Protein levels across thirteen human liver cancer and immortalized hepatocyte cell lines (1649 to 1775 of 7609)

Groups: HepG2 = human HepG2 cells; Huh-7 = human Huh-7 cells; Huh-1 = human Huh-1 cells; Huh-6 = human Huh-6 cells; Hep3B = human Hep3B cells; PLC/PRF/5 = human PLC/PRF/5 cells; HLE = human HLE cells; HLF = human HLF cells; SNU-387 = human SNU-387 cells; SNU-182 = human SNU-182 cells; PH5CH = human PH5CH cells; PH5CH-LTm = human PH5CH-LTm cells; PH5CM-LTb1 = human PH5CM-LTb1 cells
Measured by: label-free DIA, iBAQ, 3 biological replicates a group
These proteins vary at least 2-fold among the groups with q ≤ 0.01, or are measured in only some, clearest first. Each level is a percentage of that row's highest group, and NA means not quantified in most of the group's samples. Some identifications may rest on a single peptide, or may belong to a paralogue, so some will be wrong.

Gene name	Protein name	HepG2	Huh-7	Huh-1	Huh-6	Hep3B	PLC/PRF/5	HLE	HLF	SNU-387	SNU-182	PH5CH	PH5CH-LTm	PH5CM-LTb1
ATXN1	Ataxin-1	34	15	30	NA	4	19	4	NA	100	NA	9	NA	NA
SPANXB1	Sperm protein associated with the nucleus on the X chromosome B1	NA	NA	1	NA	NA	NA	NA	100	5	<1	NA	NA	NA
TTC33	Tetratricopeptide repeat protein 33	15	100	14	16	15	32	NA	5	2	57	8	NA	NA
ZBTB10	Zinc finger and BTB domain-containing protein 10	27	100	12	88	60	9	18	24	4	55	24	21	25
ALDH16A1	Aldehyde dehydrogenase family 16 member A1	57	35	53	15	100	82	33	47	46	81	47	36	28
KIF7	Kinesin-like protein KIF7	53	39	25	100	26	2	21	13	51	49	40	29	19
CRIM1	Cysteine-rich motor neuron 1 protein	14	7	NA	62	1	6	37	47	7	100	39	47	20
ANK3	Ankyrin-3	1	12	92	56	34	<1	4	100	2	41	4	2	2
PLEKHF1	Pleckstrin homology domain-containing family F member 1	9	NA	13	9	7	17	15	19	100	14	12	21	23
DNAJC3	DnaJ homolog subfamily C member 3	56	51	21	50	44	100	13	20	53	35	24	26	30
ARHGAP17	Rho GTPase-activating protein 17	68	20	23	32	48	16	67	100	61	13	53	52	56
HPSE	Heparanase	NA	NA	NA	NA	12	5	4	NA	NA	7	72	82	100
GALM	Galactose mutarotase	100	29	38	51	22	47	11	12	13	35	15	16	18
DAAM1	Disheveled-associated activator of morphogenesis 1	49	75	13	26	31	2	3	3	19	100	11	3	16
SPINT2	Kunitz-type protease inhibitor 2	4	NA	NA	100	NA	80	NA	9	17	19	2	NA	2
WDR44	WD repeat-containing protein 44	14	21	30	24	16	46	65	52	67	100	43	49	56
PDLIM5	PDZ and LIM domain protein 5	33	100	27	33	58	47	22	22	59	70	51	36	45
PIP4K2A	Phosphatidylinositol 5-phosphate 4-kinase type-2 alpha	59	38	52	22	58	52	64	65	100	34	25	21	21
XRN1	5'-3' exoribonuclease 1	31	31	42	17	28	27	47	45	100	66	68	75	75
KIF11	Kinesin-like protein KIF11	15	31	29	56	39	22	73	70	31	19	100	96	85
SPOUT1	28S rRNA (uridine-N(3))-methyltransferase	60	47	100	92	59	40	42	40	16	38	47	59	49
RELN	Reelin	76	49	NA	NA	47	100	NA	NA	1	NA	<1	NA	NA
KIF14	Kinesin-like protein KIF14	7	34	37	31	87	46	52	80	47	40	100	95	100
DHX57	Putative ATP-dependent RNA helicase DHX57	59	19	78	67	34	96	90	95	18	100	73	68	78
DAPK1	Death-associated protein kinase 1	10	24	22	1	68	63	100	20	NA	10	19	18	11
NECTIN2	Nectin-2	26	70	17	48	49	41	31	33	34	100	44	42	30
PBK	Lymphokine-activated killer T-cell-originated protein kinase	10	56	13	27	12	38	100	42	26	14	48	57	64
BCL7B	B-cell CLL/lymphoma 7 protein family member B	62	62	52	69	72	9	25	23	67	73	100	88	72
PPP3CB	Serine/threonine-protein phosphatase 2B catalytic subunit beta isoform	33	37	23	23	37	16	52	60	92	100	49	70	55
CDC25B	M-phase inducer phosphatase 2	<1	11	NA	10	9	9	46	50	82	4	52	51	100
NGLY1	Peptide-N(4)-(N-acetyl-beta-glucosaminyl)asparagine amidase	59	89	77	77	63	61	100	96	99	50	9	11	3
PRPS2	Ribose-phosphate pyrophosphokinase 2	12	5	14	9	12	21	100	31	16	29	25	26	33
MICAL2	[F-actin]-monooxygenase MICAL2	6	52	7	52	28	20	85	46	100	84	83	69	45
TRPC4AP	Short transient receptor potential channel 4-associated protein	100	41	45	55	8	9	34	20	10	57	7	NA	NA
PRPS1	Ribose-phosphate pyrophosphokinase 1	9	8	9	6	9	13	100	30	12	33	21	27	37
MTCH1	Mitochondrial carrier homolog 1	38	21	23	28	18	39	22	20	80	100	26	29	24
TFRC	Transferrin receptor protein 1	33	72	100	69	43	94	38	40	32	25	69	66	77
PLA2G4A	Cytosolic phospholipase A2	6	52	3	97	16	<1	13	25	4	100	7	7	NA
ATP6AP2	Renin receptor	37	26	100	76	13	58	47	56	58	57	32	32	30
ARHGDIA	Rho GDP-dissociation inhibitor 1	31	32	29	17	26	29	30	33	100	34	30	38	41
MECR	Enoyl-[acyl-carrier-protein] reductase, mitochondrial	86	34	77	95	52	16	33	38	100	71	25	17	10
SGMS1	Phosphatidylcholine:ceramide cholinephosphotransferase 1	6	100	51	13	42	17	23	19	45	NA	38	41	71
PJA1	E3 ubiquitin-protein ligase Praja-1	5	NA	15	35	5	35	9	NA	100	87	30	66	54
MSI1	RNA-binding protein Musashi homolog 1	24	81	11	100	69	11	10	10	NA	31	10	NA	NA
EHD4	EH domain-containing protein 4	15	46	51	20	63	43	29	44	100	25	53	75	68
TRIM3	Tripartite motif-containing protein 3	9	36	33	41	64	34	100	87	72	44	57	58	66
BDP1	Transcription factor TFIIIB component B'' homolog	30	51	51	65	48	34	100	51	69	66	80	5	6
NAP1L1	Nucleosome assembly protein 1-like 1	16	52	52	47	34	55	100	85	43	28	39	49	52
WASF1	Actin-binding protein WASF1	36	72	77	8	69	53	92	78	27	82	88	65	100
CKAP2	Cytoskeleton-associated protein 2	11	25	13	30	17	26	12	21	26	15	67	98	100
LARP4	La-related protein 4	33	73	47	73	52	39	57	51	15	29	65	82	100
GNAO1	Guanine nucleotide-binding protein G(o) subunit alpha	NA	NA	NA	NA	NA	NA	NA	NA	100	1	NA	NA	NA
PTGES	Prostaglandin E synthase	NA	NA	NA	NA	NA	7	2	NA	NA	100	2	NA	2
HMGN5	High mobility group nucleosome-binding domain-containing protein 5	NA	NA	100	NA	17	47	5	3	NA	NA	19	12	11
FN3K	Fructosamine-3-kinase	100	24	60	32	25	26	27	12	11	28	9	5	7
RASA3	Ras GTPase-activating protein 3	10	9	6	7	14	9	27	52	100	69	44	48	41
PPFIA1	Liprin-alpha-1	17	29	17	15	43	21	27	20	100	26	24	21	23
PARVA	Alpha-parvin	25	26	16	31	21	12	30	36	100	41	44	56	62
TPM4	Tropomyosin alpha-4 chain	9	23	7	10	24	7	25	12	100	55	43	38	33
ACADS	Short-chain specific acyl-CoA dehydrogenase, mitochondrial	100	24	63	88	63	35	7	26	30	13	23	7	11
AFDN	Afadin	100	75	51	46	87	50	23	23	95	50	53	48	47
TXN	Thioredoxin	31	30	100	20	16	27	17	13	82	26	28	29	36
PKM	Pyruvate kinase PKM	22	44	61	27	26	81	36	38	100	30	37	49	45
KCTD21	BTB/POZ domain-containing protein KCTD21	31	48	58	39	18	75	4	3	100	46	15	NA	NA
RAB2B	Ras-related protein Rab-2B	100	55	18	14	46	37	29	27	65	84	47	46	70
ECHDC3	Enoyl-CoA hydratase domain-containing protein 3, mitochondrial	NA	14	9	NA	57	NA	NA	NA	100	28	NA	NA	NA
GSTK1	Glutathione S-transferase kappa 1	52	50	62	41	34	76	24	26	100	44	38	43	38
SLAIN2	SLAIN motif-containing protein 2	22	40	15	27	29	32	39	35	100	43	65	74	66
SLC7A8	Large neutral amino acids transporter small subunit 2	NA	100	NA	<1	NA	NA	NA	NA	NA	<1	NA	NA	NA
DNASE2	Deoxyribonuclease-2-alpha	12	52	13	58	62	100	28	34	50	NA	47	86	97
RBKS	Ribokinase	100	35	90	100	28	18	19	26	85	20	13	11	6
PBX1	Pre-B-cell leukemia transcription factor 1	NA	56	NA	28	100	69	4	9	11	75	34	22	10
HOMER3	Homer protein homolog 3	16	27	2	2	69	4	41	21	99	100	100	50	35
PRMT3	Protein arginine N-methyltransferase 3	33	28	97	60	60	50	100	97	21	70	50	51	46
GMPR2	GMP reductase 2	100	53	37	78	38	16	14	18	19	20	23	10	18
NFKB2	Nuclear factor NF-kappa-B p100 subunit	10	15	18	20	16	100	13	22	13	8	22	15	17
CNTN1	Contactin-1	NA	<1	NA	1	<1	100	NA	NA	<1	NA	<1	NA	NA
GYS1	Glycogen [starch] synthase, muscle	17	69	64	38	42	98	31	27	43	100	56	41	48
MDM2	E3 ubiquitin-protein ligase Mdm2	9	3	NA	100	NA	<1	<1	<1	1	NA	<1	1	1
MAGEC2	Melanoma-associated antigen C2	NA	4	NA	NA	NA	<1	NA	100	NA	NA	NA	NA	NA
SMAD3	Mothers against decapentaplegic homolog 3	12	20	27	29	25	25	92	78	100	40	50	92	92
MTCH2	Mitochondrial carrier homolog 2	83	48	80	34	100	52	49	38	32	36	23	25	22
MORF4L2	Mortality factor 4-like protein 2	24	32	23	100	12	23	29	31	23	33	39	48	48
AMPD2	AMP deaminase 2	34	86	38	25	30	60	76	81	100	74	34	46	56
VARS2	Valine--tRNA ligase, mitochondrial	100	12	18	13	24	44	31	35	32	27	14	10	9
CCDC9B	Coiled-coil domain-containing protein 9B	3	NA	NA	4	28	5	8	20	100	5	72	81	94
MEAK7	MTOR-associated protein MEAK7	37	20	33	44	10	35	61	100	24	55	40	25	32
NCAPH	Condensin complex subunit 2	13	25	24	21	35	18	38	26	100	24	59	60	55
LNPEP	Leucyl-cystinyl aminopeptidase	32	22	20	37	16	37	80	100	58	36	26	24	32
POGLUT2	Protein O-glucosyltransferase 2	14	33	21	14	100	88	7	18	19	44	15	16	18
BIN3	Bridging integrator 3	14	38	15	33	10	27	94	72	69	31	49	100	77
SLC4A4	Electrogenic sodium bicarbonate cotransporter 1	NA	26	51	<1	100	88	14	65	NA	NA	NA	NA	NA
FBXO28	F-box only protein 28	24	26	28	37	41	17	58	74	22	12	90	100	81
NFKBIB	NF-kappa-B inhibitor beta	24	24	32	10	40	39	100	71	48	29	56	29	44
YDJC	Carbohydrate deacetylase	1	NA	NA	9	7	NA	NA	NA	NA	100	NA	NA	NA
CHST14	Carbohydrate sulfotransferase 14	40	17	13	21	40	45	39	58	53	58	100	91	91
GFM2	Ribosome-releasing factor 2, mitochondrial	64	56	73	10	59	49	32	27	49	100	23	14	13
IGFBP7	Insulin-like growth factor-binding protein 7	NA	NA	NA	18	8	NA	50	64	20	100	22	29	26
CMAS	N-acylneuraminate cytidylyltransferase	61	27	57	74	24	100	47	49	56	39	24	22	19
PURB	Transcriptional regulator protein Pur-beta	27	14	47	18	63	45	51	51	100	56	67	59	47
EPHB1	Ephrin type-B receptor 1	16	34	9	32	18	9	100	45	62	64	45	78	67
MME	Neprilysin	2	<1	3	3	NA	2	100	21	8	20	NA	NA	2
NFIC	Nuclear factor 1 C-type	33	4	100	25	62	7	42	38	96	29	44	35	27
RIGI	Antiviral innate immune response receptor RIG-I	50	13	30	9	49	100	45	56	58	7	36	28	47
LGALS2	Galectin-2	12	4	NA	100	NA	NA	NA	NA	NA	NA	NA	NA	NA
PON3	Serum paraoxonase/lactonase 3	16	18	21	NA	45	100	NA	NA	NA	NA	NA	1	NA
IKBIP	Inhibitor of nuclear factor kappa-B kinase-interacting protein	55	39	12	44	14	43	33	60	100	52	28	37	32
UGT1A1	UDP-glucuronosyltransferase 1A1	NA	NA	100	NA	NA	<1	NA	NA	NA	NA	NA	NA	NA
GBA1	Lysosomal acid glucosylceramidase	12	42	54	35	61	100	32	49	40	20	39	54	40
NUDCD3	NudC domain-containing protein 3	32	22	17	69	100	17	48	40	92	61	94	76	65
CDKN2AIP	CDKN2A-interacting protein	67	39	47	32	53	22	76	72	46	16	63	99	100
MPC1	Mitochondrial pyruvate carrier 1	38	66	53	NA	100	41	NA	7	30	21	NA	2	4
ABLIM1	Actin-binding LIM protein 1	49	42	62	65	21	46	66	71	100	55	41	18	36
UAP1	UDP-N-acetylhexosamine pyrophosphorylase	28	47	27	13	30	44	99	100	66	23	47	77	65
SERPINB2	Plasminogen activator inhibitor 2	<1	NA	NA	NA	<1	NA	NA	NA	100	2	<1	<1	NA
RAB3A	Ras-related protein Rab-3A	13	10	4	5	7	16	4	7	11	100	18	18	38
GOSR1	Golgi SNAP receptor complex member 1	58	68	67	57	52	100	21	20	50	44	36	24	31
F3	Tissue factor	NA	5	NA	5	NA	NA	NA	3	100	7	17	9	19
PROS1	Vitamin K-dependent protein S	38	100	72	27	52	41	3	5	7	5	16	NA	NA
PSRC1	Proline/serine-rich coiled-coil protein 1	4	19	11	100	36	18	78	92	53	36	69	68	63
ALKBH5	RNA demethylase ALKBH5	19	26	33	15	26	13	25	31	17	100	26	30	30
CYTH2	Cytohesin-2	19	81	47	96	42	54	95	100	48	80	23	5	4
HSDL2	Hydroxysteroid dehydrogenase-like protein 2	100	63	90	69	51	49	28	31	75	26	23	20	21
TTK	Dual specificity protein kinase TTK	10	71	98	68	100	99	100	66	57	48	48	52	38
CRYBG2	Beta/gamma crystallin domain-containing protein 2	2	3	NA	100	3	15	NA	2	NA	NA	NA	<1	4
RIPOR1	Rho family-interacting cell polarization regulator 1	21	85	27	15	67	21	46	51	55	32	81	94	100
CDC42BPB	Serine/threonine-protein kinase MRCK beta	30	28	26	33	18	67	54	48	64	100	42	33	38